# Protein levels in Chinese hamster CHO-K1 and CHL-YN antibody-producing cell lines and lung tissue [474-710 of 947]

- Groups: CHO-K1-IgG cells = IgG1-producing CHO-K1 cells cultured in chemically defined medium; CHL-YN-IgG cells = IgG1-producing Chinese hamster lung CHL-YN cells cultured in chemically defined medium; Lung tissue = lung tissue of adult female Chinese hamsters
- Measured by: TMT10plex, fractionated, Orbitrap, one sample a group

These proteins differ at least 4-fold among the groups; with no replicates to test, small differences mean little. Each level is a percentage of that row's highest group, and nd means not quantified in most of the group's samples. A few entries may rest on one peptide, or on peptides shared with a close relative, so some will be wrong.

| Gene or accession | Protein | CHO-K1-IgG cells | CHL-YN-IgG cells | Lung tissue |
| --- | --- | --- | --- | --- |
| XP_027256341.1 | transthyretin | 2 | 3 | 100 |
| ERE79360.1 | guanine deaminase | 8 | 11 | 100 |
| XP_035307143.1 | dnaJ homolog subfamily B member 4 isoform X1 | 71 | 13 | 100 |
| ERE66345.1 | pulmonary surfactant-associated protein B | 8 | 9 | 100 |
| XP_027283961.1 | peptidyl-prolyl cis-trans isomerase FKBP10 isoform X1 | 100 | 13 | 33 |
| XP_027251607.1 | alcohol dehydrogenase 1 isoform X2 | 2 | 2 | 100 |
| EGW10027.1 | Sortilin, partial | 6 | 7 | 100 |
| XP_003502284.1 | integrin alpha-1 | 7 | 6 | 100 |
| XP_035301067.1 | epoxide hydrolase 1 isoform X2 | 36 | 14 | 100 |
| XP_007606248.2 | derlin-1 | 100 | 19 | 63 |
| XP_027251115.1 | indoleamine 2,3-dioxygenase 1 | 9 | 8 | 100 |
| EGW14696.1 | Ig heavy chain V region 441 | 5 | 4 | 100 |
| XP_027246711.1 | mast/stem cell growth factor receptor Kit isoform X3 | 5 | 6 | 100 |
| XP_035307315.1 | rano class II histocompatibility antigen, A beta chain isoform X2 | 3 | 3 | 100 |
| ERE73353.1 | syntaxin-binding protein 6 | 32 | 5 | 100 |
| ERE67965.1 | pigment epithelium-derived factor-like protein | 10 | 8 | 100 |
| ERE72593.1 | condensin-2 complex subunit G2 isoform 1 | 32 | 23 | 100 |
| XP_003498084.1 | microtubule-associated protein 1A | 100 | 20 | 37 |
| ERE71272.1 | methyltransferase 1A-like protein | 56 | 100 | 24 |
| ERE68016.1 | septin-4 isoform 1 | 13 | 13 | 100 |
| ERE81844.1 | SAM and SH3 domain-containing protein 1 | 46 | 10 | 100 |
| XP_035294863.1 | fructose-bisphosphate aldolase B | 7 | 7 | 100 |
| XP_035306856.1 | flavin-containing monooxygenase 5 | 7 | 5 | 100 |
| XP_035303231.1 | 1-phosphatidylinositol 4,5-bisphosphate phosphodiesterase beta-1 isoform X1 | 17 | 8 | 100 |
| XP_027263401.1 | NADP-dependent malic enzyme, mitochondrial isoform X3 | 11 | 12 | 100 |
| EGV92993.1 | Myosin-11 | 1 | 2 | 100 |
| EGW08570.1 | Myelin protein P0 | 8 | 8 | 100 |
| XP_027247507.1 | rho guanine nucleotide exchange factor 26 | 7 | 9 | 100 |
| MT1 | Metallothionein-1 | 15 | 100 | 12 |
| XP_035298503.1 | cadherin-5 isoform X2 | 8 | 8 | 100 |
| XP_027251534.1 | nephronectin isoform X2 | 6 | 7 | 100 |
| XP_035305927.1 | cytochrome b-245 heavy chain | 3 | 4 | 100 |
| EGW03768.1 | Tetraspanin-3 | 100 | 35 | 18 |
| QPP11372.1 | gag polyprotein | 100 | 18 | 20 |
| XP_027284060.1 | triosephosphate isomerase isoform X2 | 37 | 100 | 24 |
| XP_027257807.1 | syntaxin-11 | 17 | 15 | 100 |
| XP_027257433.1 | survival motor neuron protein | 52 | 100 | 17 |
| XP_035300890.1 | alpha-(1,6)-fucosyltransferase isoform X1 | 37 | 22 | 100 |
| XP_007642553.2 | myotubularin-related protein 4 isoform X1 | 4 | 5 | 100 |
| ERE90961.1 | calsequestrin-2 | 2 | 2 | 100 |
| EGW07086.1 | Ig lambda chain V-VI region SUT, partial | 3 | 3 | 100 |
| XP_035303623.1 | angiotensin-converting enzyme | 1 | 1 | 100 |
| XP_035304149.1 | CYFIP-related Rac1 interactor A | 5 | 7 | 100 |
| XP_035303755.1 | sarcoplasmic/endoplasmic reticulum calcium ATPase 3 isoform X2 | 14 | 15 | 100 |
| XP_027242026.1 | von Willebrand factor A domain-containing protein 5A isoform X1 | 100 | 11 | 20 |
| ERE81389.1 | zinc transporter ZIP4-like protein | 22 | 33 | 100 |
| XP_027285922.1 | GTPase KRas isoform X4 | 33 | 21 | 100 |
| EGV91940.1 | Glutathione S-transferase Mu 6 | 100 | 19 | 28 |
| ERE73714.1 | Immunoglobulin V-set containing protein | 9 | 10 | 100 |
| XP_035309389.1 | pulmonary surfactant-associated protein A | 3 | 3 | 100 |
| EGV94083.1 | Cytochrome b-245 light chain | 10 | 7 | 100 |
| XP_035306922.1 | TRAF2 and NCK-interacting protein kinase isoform X2 | 22 | 13 | 100 |
| AAL57742.1 | MHC class I antigen Hm1-C5 | 41 | 17 | 100 |
| XP_027280163.1 | canalicular multispecific organic anion transporter 2 | 35 | 25 | 100 |
| EGW08165.1 | MAGUK p55 subfamily member 2 | 10 | 9 | 100 |
| XP_027276491.1 | reticulocalbin-3 isoform X2 | 69 | 11 | 100 |
| ERE83060.1 | inaD-like protein | 7 | 8 | 100 |
| ERE74340.1 | leiomodin-1 | 2 | 2 | 100 |
| EGW06320.1 | Procollagen C-endopeptidase enhancer 1 | 100 | 10 | 19 |
| XP_007645104.3 | prolyl 3-hydroxylase 3 isoform X1 | 100 | 22 | 26 |
| XP_035302962.1 | dipeptidyl peptidase 4 | 7 | 8 | 100 |
| ERE91853.1 | transmembrane protein | 17 | 10 | 100 |
| XP_035314425.1 | TPR and ankyrin repeat-containing protein 1 isoform X1 | 20 | 100 | 37 |
| XP_035307659.1 | tenascin-X isoform X3 | 12 | 14 | 100 |
| XP_027243258.1 | adhesion G protein-coupled receptor F5 | 5 | 5 | 100 |
| XP_027277370.1 | cystatin-C | 9 | 64 | 100 |
| XP_035307749.1 | nexilin isoform X1 | 6 | 7 | 100 |
| ERE76733.1 | tropomyosin alpha-1 chain-like isoform 3 | 3 | 5 | 100 |
| ERE84833.1 | PTB domain-containing engulfment adapter protein 1 | 91 | 17 | 100 |
| ERE71483.1 | gelsolin | 4 | 4 | 100 |
| ERE77868.1 | EGF-containing fibulin-like extracellular matrix protein 2 precursor | 100 | 23 | 24 |
| ERE79101.1 | AMSH-like protease | 11 | 100 | 24 |
| ERE82278.1 | complement C1q subcomponent subunit B-like protein | 6 | 6 | 100 |
| XP_027258844.1 | A-kinase anchor protein 2 isoform X6 | 19 | 10 | 100 |
| XP_003496816.1 | probable aminopeptidase NPEPL1 isoform X1 | 18 | 65 | 100 |
| ERE85098.1 | putative cell division cycle protein 20 like protein | 58 | 100 | 19 |
| XP_035298736.1 | aldo-keto reductase family 1 member C13 | 9 | 8 | 100 |
| XP_027246278.1 | lambda-crystallin homolog isoform X1 | 21 | 34 | 100 |
| XP_035302231.1 | titin isoform X3 | 11 | 13 | 100 |
| XP_035305519.1 | PHD finger protein 20-like protein 1 isoform X2 | 100 | 20 | 42 |
| XP_027252088.1 | carnitine O-palmitoyltransferase 1, muscle isoform isoform X1 | 4 | 4 | 100 |
| XP_035299678.1 | serine beta-lactamase-like protein LACTB, mitochondrial isoform X2 | 24 | 33 | 100 |
| ERE89905.1 | fibrinogen gamma chain-like protein | 3 | 4 | 100 |
| XP_027241219.2 | arf-GAP with SH3 domain, ANK repeat and PH domain-containing protein 2 isoform X1 | 21 | 28 | 100 |
| XP_003505089.1 | integrin alpha-8 isoform X1 | 7 | 7 | 100 |
| XP_003504396.2 | glutathione S-transferase kappa 1 | 27 | 24 | 100 |
| XP_035302999.1 | myosin-14 | 4 | 4 | 100 |
| XP_035312596.1 | ATPase family AAA domain-containing protein 5 isoform X1 | 30 | 100 | 20 |
| XP_035307694.1 | guanylate cyclase soluble subunit beta-1 | 5 | 7 | 100 |
| ERE90637.1 | inactive tyrosine-protein kinase 7 | 7 | 15 | 100 |
| XP_035294741.1 | collagen alpha-3(IV) chain isoform X2 | 3 | 3 | 100 |
| XP_027250799.1 | serine/threonine-protein kinase DCLK1 isoform X1 | 100 | 18 | 66 |
| XP_035313530.1 | receptor-type tyrosine-protein phosphatase C isoform X1 | 5 | 6 | 100 |
| XP_027246093.1 | bifunctional epoxide hydrolase 2 isoform X1 | 5 | 6 | 100 |
| XP_035303883.1 | 4-aminobutyrate aminotransferase, mitochondrial isoform X1 | 12 | 100 | 42 |
| ERE71705.1 | band 4.1-like protein 1-like isoform 2 | 44 | 18 | 100 |
| XP_027242879.1 | wolframin | 100 | 21 | 56 |
| ERE90898.1 | mitochondria-eating protein | 4 | 3 | 100 |
| XP_035300033.1 | immunoglobulin kappa light chain-like | 12 | 8 | 100 |
| XP_035297665.1 | IQ motif and SEC7 domain-containing protein 1 isoform X1 | 41 | 24 | 100 |
| XP_003515496.4 | guanylate-binding protein 2 isoform X1 | 26 | 12 | 100 |
| XP_027277766.1 | fibrillin-1 isoform X2 | 3 | 3 | 100 |
| XP_035300064.1 | mitochondrial peptide methionine sulfoxide reductase isoform X1 | 18 | 13 | 100 |
| ERE81432.1 | PDZ domain-containing protein 2-like isoform 2 | 8 | 8 | 100 |
| XP_035300998.1 | kallistatin | 9 | 12 | 100 |
| XP_027266017.1 | ketimine reductase mu-crystallin isoform X2 | 3 | 3 | 100 |
| ERE66831.1 | beta-adducin | 11 | 5 | 100 |
| ERE80344.1 | ectonucleoside triphosphate diphosphohydrolase 1-like protein | 4 | 5 | 100 |
| AAP37454.2 | gap junction protein connexin 40, partial | 2 | 3 | 100 |
| EGW07266.1 | Ig lambda chain V-I region BL2 | 6 | 7 | 100 |
| XP_035298780.1 | serpin B6-like isoform X2 | 100 | 9 | 94 |
| XP_003500765.1 | retinol-binding protein 4 isoform X1 | 20 | 16 | 100 |
| XP_027283481.1 | delta-sarcoglycan isoform X2 | 3 | 3 | 100 |
| XP_027269615.1 | coiled-coil-helix-coiled-coil-helix domain-containing protein 2 | 20 | 100 | 36 |
| EGV97579.1 | Immunoglobulin omega chain | 5 | 5 | 100 |
| XP_027269645.1 | syntaxin-2 isoform X3 | 17 | 18 | 100 |
| ERE86480.1 | fibulin-1 isoform 2 | 4 | 9 | 100 |
| ERE71828.1 | 1-phosphatidylinositol-4,5-bisphosphate phosphodiesterase beta-4-like protein | 10 | 10 | 100 |
| XP_027288083.1 | metalloproteinase inhibitor 1 | 13 | 100 | 17 |
| XP_003504352.1 | cadherin-1 | 6 | 6 | 100 |
| ERE79127.1 | hypothetical protein H671_3g9843 | 8 | 9 | 100 |
| XP_035309980.1 | dedicator of cytokinesis protein 6 isoform X1 | 9 | 15 | 100 |
| XP_027258672.1 | laminin subunit alpha-2 isoform X3 | 27 | 9 | 100 |
| XP_003512963.1 | interferon-induced transmembrane protein 2 | 2 | 3 | 100 |
| XP_027269603.1 | argininosuccinate lyase | 18 | 30 | 100 |
| EGW14566.1 | Ig kappa chain V-IV region B17, partial | 2 | 2 | 100 |
| XP_035299680.1 | tropomyosin alpha-1 chain isoform X4 | 7 | 8 | 100 |
| EGW03750.1 | DnaJ-like subfamily A member 4 | 4 | 4 | 100 |
| EGW02622.1 | TRAF3-interacting JNK-activating modulator | 11 | 17 | 100 |
| MT2 | Metallothionein-2 | 6 | 100 | 7 |
| XP_035295886.1 | zinc finger C2HC domain-containing protein 1A isoform X3 | 31 | 24 | 100 |
| XP_027241155.2 | aldehyde oxidase 1 isoform X1 | 12 | 20 | 100 |
| XP_027257478.1 | ribosome biogenesis protein NSA2 homolog | 92 | 100 | 22 |
| XP_027290722.2 | acetyl-coenzyme A synthetase 2-like, mitochondrial isoform X1 | 6 | 7 | 100 |
| XP_035310154.1 | membrane-associated progesterone receptor component 1 isoform X1 | 19 | 17 | 100 |
| ERE70867.1 | creatine kinase U-type | 100 | 21 | 44 |
| XP_035304765.1 | monoglyceride lipase isoform X2 | 5 | 6 | 100 |
| XP_035299007.1 | RAS guanyl-releasing protein 2 | 14 | 40 | 100 |
| ERE91307.1 | sodium-dependent phosphate transport protein 2B-like protein | 11 | 11 | 100 |
| XP_027279813.1 | nmrA-like family domain-containing protein 1 | 20 | 100 | 58 |
| XP_003499147.1 | homer protein homolog 3 isoform X1 | 100 | 13 | 98 |
| XP_016818623.2 | nucleolin isoform X1 | 100 | 10 | 12 |
| XP_027256645.1 | colorectal mutant cancer protein isoform X2 | 22 | 20 | 100 |
| XP_003499936.1 | core histone macro-H2A.2 isoform X1 | 21 | 22 | 100 |
| EGW10150.1 | Sulfhydryl oxidase 1 | 13 | 11 | 100 |
| ERE71130.1 | branched-chain-amino-acid aminotransferase | 5 | 19 | 100 |
| XP_027250508.1 | ubiquitin-60S ribosomal protein L40 isoform X1 | 45 | 100 | 13 |
| XP_035307316.1 | H-2 class II histocompatibility antigen, I-E beta chain-like | 7 | 7 | 100 |
| EGW04558.1 | von Willebrand factor A domain-containing protein 5A | 100 | 22 | 44 |
| XP_027295175.1 | methyl-CpG-binding protein 2 isoform X1 | 9 | 10 | 100 |
| XP_035309866.1 | src kinase-associated phosphoprotein 1 isoform X1 | 7 | 11 | 100 |
| XP_027269510.1 | high affinity cationic amino acid transporter 1 | 53 | 100 | 21 |
| XP_003513132.1 | polyunsaturated fatty acid 5-lipoxygenase isoform X1 | 8 | 8 | 100 |
| ERE38662.1 | myelin and lymphocyte protein-like isoform 1 | 20 | 15 | 100 |
| XP_027283804.1 | HIG1 domain family member 1B | 3 | 4 | 100 |
| EGW10866.1 | Heat shock protein HSP 90-alpha | 2 | 2 | 100 |
| XP_035299315.1 | guanylate cyclase soluble subunit alpha-2 isoform X2 | 11 | 10 | 100 |
| XP_035311650.1 | capZ-interacting protein isoform X1 | 4 | 5 | 100 |
| ERE83198.1 | interferon-inducible GTPase 1-like protein | 16 | 19 | 100 |
| XP_003496393.1 | tripartite motif-containing protein 16 | 19 | 49 | 100 |
| ERE73716.1 | 6-phosphofructo-2-kinase/fructose-2, 6-biphosphatase 2 isoform 2 | 10 | 16 | 100 |
| XP_035313017.1 | cystathionine beta-synthase isoform X1 | 17 | 94 | 100 |
| ERE68799.1 | P2X purinoceptor 5-like protein | 31 | 23 | 100 |
| XP_035301175.1 | cysteine-rich protein 1 | 77 | 2 | 100 |
| XP_027293909.1 | ATP-citrate synthase isoform X2 | 100 | 8 | 9 |
| ERE86747.1 | sorbin and SH3 domain-containing protein 2 | 10 | 10 | 100 |
| XP_027283661.1 | C-type mannose receptor 2 isoform X2 | 10 | 20 | 100 |
| EGW01986.1 | Kininogen-1 | 6 | 7 | 100 |
| XP_035293709.1 | chitinase-like protein 4 | 4 | 3 | 100 |
| XP_016834344.2 | ubiquitin carboxyl-terminal hydrolase MINDY-2 isoform X1 | 21 | 11 | 100 |
| XP_035303726.1 | cytospin-B isoform X3 | 12 | 18 | 100 |
| XP_003503334.1 | succinyl-CoA:3-ketoacid coenzyme A transferase 1, mitochondrial | 100 | 3 | 8 |
| XP_035308691.1 | growth factor receptor-bound protein 10 isoform X1 | 7 | 7 | 100 |
| XP_027282912.1 | growth arrest-specific protein 7 isoform X2 | 22 | 91 | 100 |
| XP_027252832.1 | partitioning defective 3 homolog B isoform X2 | 82 | 11 | 100 |
| XP_027260146.1 | oxysterol-binding protein-related protein 1 isoform X2 | 19 | 53 | 100 |
| ERE75184.1 | plakophilin-2-like protein | 4 | 5 | 100 |
| XP_035301235.1 | high affinity immunoglobulin epsilon receptor subunit gamma | 2 | 2 | 100 |
| XP_007644840.1 | 182 kDa tankyrase-1-binding protein | 100 | 3 | 5 |
| XP_027275468.1 | C-type lectin domain family 14 member A | 24 | 29 | 100 |
| XP_035309088.1 | uridine phosphorylase 1 isoform X1 | 6 | 22 | 100 |
| XP_035301555.1 | serine protease inhibitor A3N | 7 | 7 | 100 |
| ERE74941.1 | pyruvate kinase isozymes M1/M2-like isoform 1 | 31 | 19 | 100 |
| ERE76608.1 | ras-related protein Rab-27A-like protein | 5 | 5 | 100 |
| ERE86068.1 | A-kinase anchor protein 12 | 34 | 22 | 100 |
| ERE87493.1 | lysozyme C-like protein | 13 | 13 | 100 |
| XP_027240839.1 | fibulin-5 isoform X1 | 7 | 8 | 100 |
| XP_027252313.1 | peripherin isoform X1 | 10 | 12 | 100 |
| ERE66562.1 | complement C1r-A subcomponent | 100 | 17 | 57 |
| EGW10549.1 | Ig heavy chain V region 102 | 20 | 15 | 100 |
| XP_027285141.1 | tubulin alpha-8 chain isoform X1 | 15 | 100 | 39 |
| XP_035294389.1 | sister chromatid cohesion protein DCC1 isoform X1 | 100 | 37 | 22 |
| XP_003498973.1 | leucine-rich repeat-containing protein 49 isoform X2 | 11 | 13 | 100 |
| XP_035292794.1 | rho GTPase-activating protein 27 isoform X1 | 23 | 17 | 100 |
| XP_027264806.1 | plakophilin-3 isoform X1 | 15 | 12 | 100 |
| XP_027262059.1 | transcription factor jun-B isoform X2 | 100 | 46 | 23 |
| XP_035294947.1 | vitamin K-dependent protein C isoform X2 | 6 | 7 | 100 |
| XP_035294816.1 | receptor-type tyrosine-protein phosphatase F isoform X1 | 25 | 100 | 84 |
| XP_035316755.1 | ras-related protein Rab-27B isoform X1 | 8 | 7 | 100 |
| XP_035317800.1 | regulator of microtubule dynamics protein 1 isoform X1 | 25 | 80 | 100 |
| XP_035305783.1 | dystrophin isoform X6 | 6 | 6 | 100 |
| XP_035301721.1 | leiomodin-1 | 4 | 4 | 100 |
| XP_027243781.1 | EGF-containing fibulin-like extracellular matrix protein 1 isoform X2 | 29 | 10 | 100 |
| XP_027254646.1 | phosphatidylinositol 3,4,5-trisphosphate-dependent Rac exchanger 2 protein isoform X2 | 55 | 20 | 100 |
| XP_027291838.2 | mucin-1 isoform X1 | 6 | 6 | 100 |
| ERE85205.1 | actin-binding LIM protein 3 | 6 | 7 | 100 |
| XP_027251472.1 | protein ZGRF1 isoform X2 | 78 | 100 | 24 |
| ERE67743.1 | epsin-2 isoform 2 | 19 | 19 | 100 |
| EGV92153.1 | 15 kDa protein A | 1 | 2 | 100 |
| XP_027283095.1 | ATP synthase mitochondrial F1 complex assembly factor 2 isoform X2 | 38 | 100 | 24 |
| EGW08163.1 | MAGUK p55 subfamily member 3 | 37 | 17 | 100 |
| XP_035301780.1 | uncharacterized protein LOC113835706 | 25 | 23 | 100 |
| ERE85239.1 | bifunctional heparan sulfate N-deacetylase/N-sulfotransferase 1-like protein | 24 | 14 | 100 |
| XP_035308254.1 | mannose-binding protein A | 8 | 10 | 100 |
| XP_035306117.1 | interleukin-13 receptor subunit alpha-2 | 6 | 5 | 100 |
| ERE77777.1 | Myotubularin protein containing protein | 34 | 25 | 100 |
| XP_007641615.1 | ubiquitin-like domain-containing CTD phosphatase 1 isoform X1 | 20 | 100 | 87 |
| XP_035304010.1 | microfibril-associated glycoprotein 4 isoform X2 | 2 | 1 | 100 |
| XP_035297552.1 | tetratricopeptide repeat protein 29 | 22 | 23 | 100 |
| XP_035310567.1 | small ubiquitin-related modifier 3 isoform X1 | 25 | 68 | 100 |
| ERE72780.1 | cytosolic phospholipase A2-like protein | 100 | 21 | 62 |
| ERE89769.1 | alpha-adducin isoform 1 | 28 | 15 | 100 |
| XP_027245661.1 | epsilon-sarcoglycan isoform X9 | 11 | 11 | 100 |
| XP_016829573.1 | putative ciliary rootlet coiled-coil protein 2 | 12 | 14 | 100 |
| XP_027257519.1 | arylsulfatase B isoform X2 | 17 | 76 | 100 |
| XP_027273154.1 | 2-5A-dependent ribonuclease isoform X1 | 24 | 13 | 100 |
| XP_003509077.1 | TBC1 domain family member 8B isoform X1 | 100 | 21 | 71 |
| XP_027279303.1 | junctophilin-2 | 18 | 16 | 100 |
| XP_027253001.1 | angio-associated migratory cell protein isoform X2 | 25 | 100 | 25 |
| ERE69924.1 | prostaglandin G/H synthase 1 | 7 | 7 | 100 |
| NP_001233681.1 | beta major globin chain | 14 | 13 | 100 |
| ERE72006.1 | DDB1- and CUL4-associated factor 17 isoform 1 | 8 | 5 | 100 |
| XP_035308498.1 | LIM domain only protein 7 isoform X2 | 21 | 16 | 100 |
| ERE71229.1 | neutrophil gelatinase-associated lipocalin-like protein | 10 | 50 | 100 |
| XP_027265362.1 | prolactin-4A1-like | 8 | 8 | 100 |
| XP_027261038.1 | phosphotriesterase-related protein isoform X1 | 97 | 23 | 100 |
| XP_003513229.1 | acyl-CoA 6-desaturase | 21 | 100 | 27 |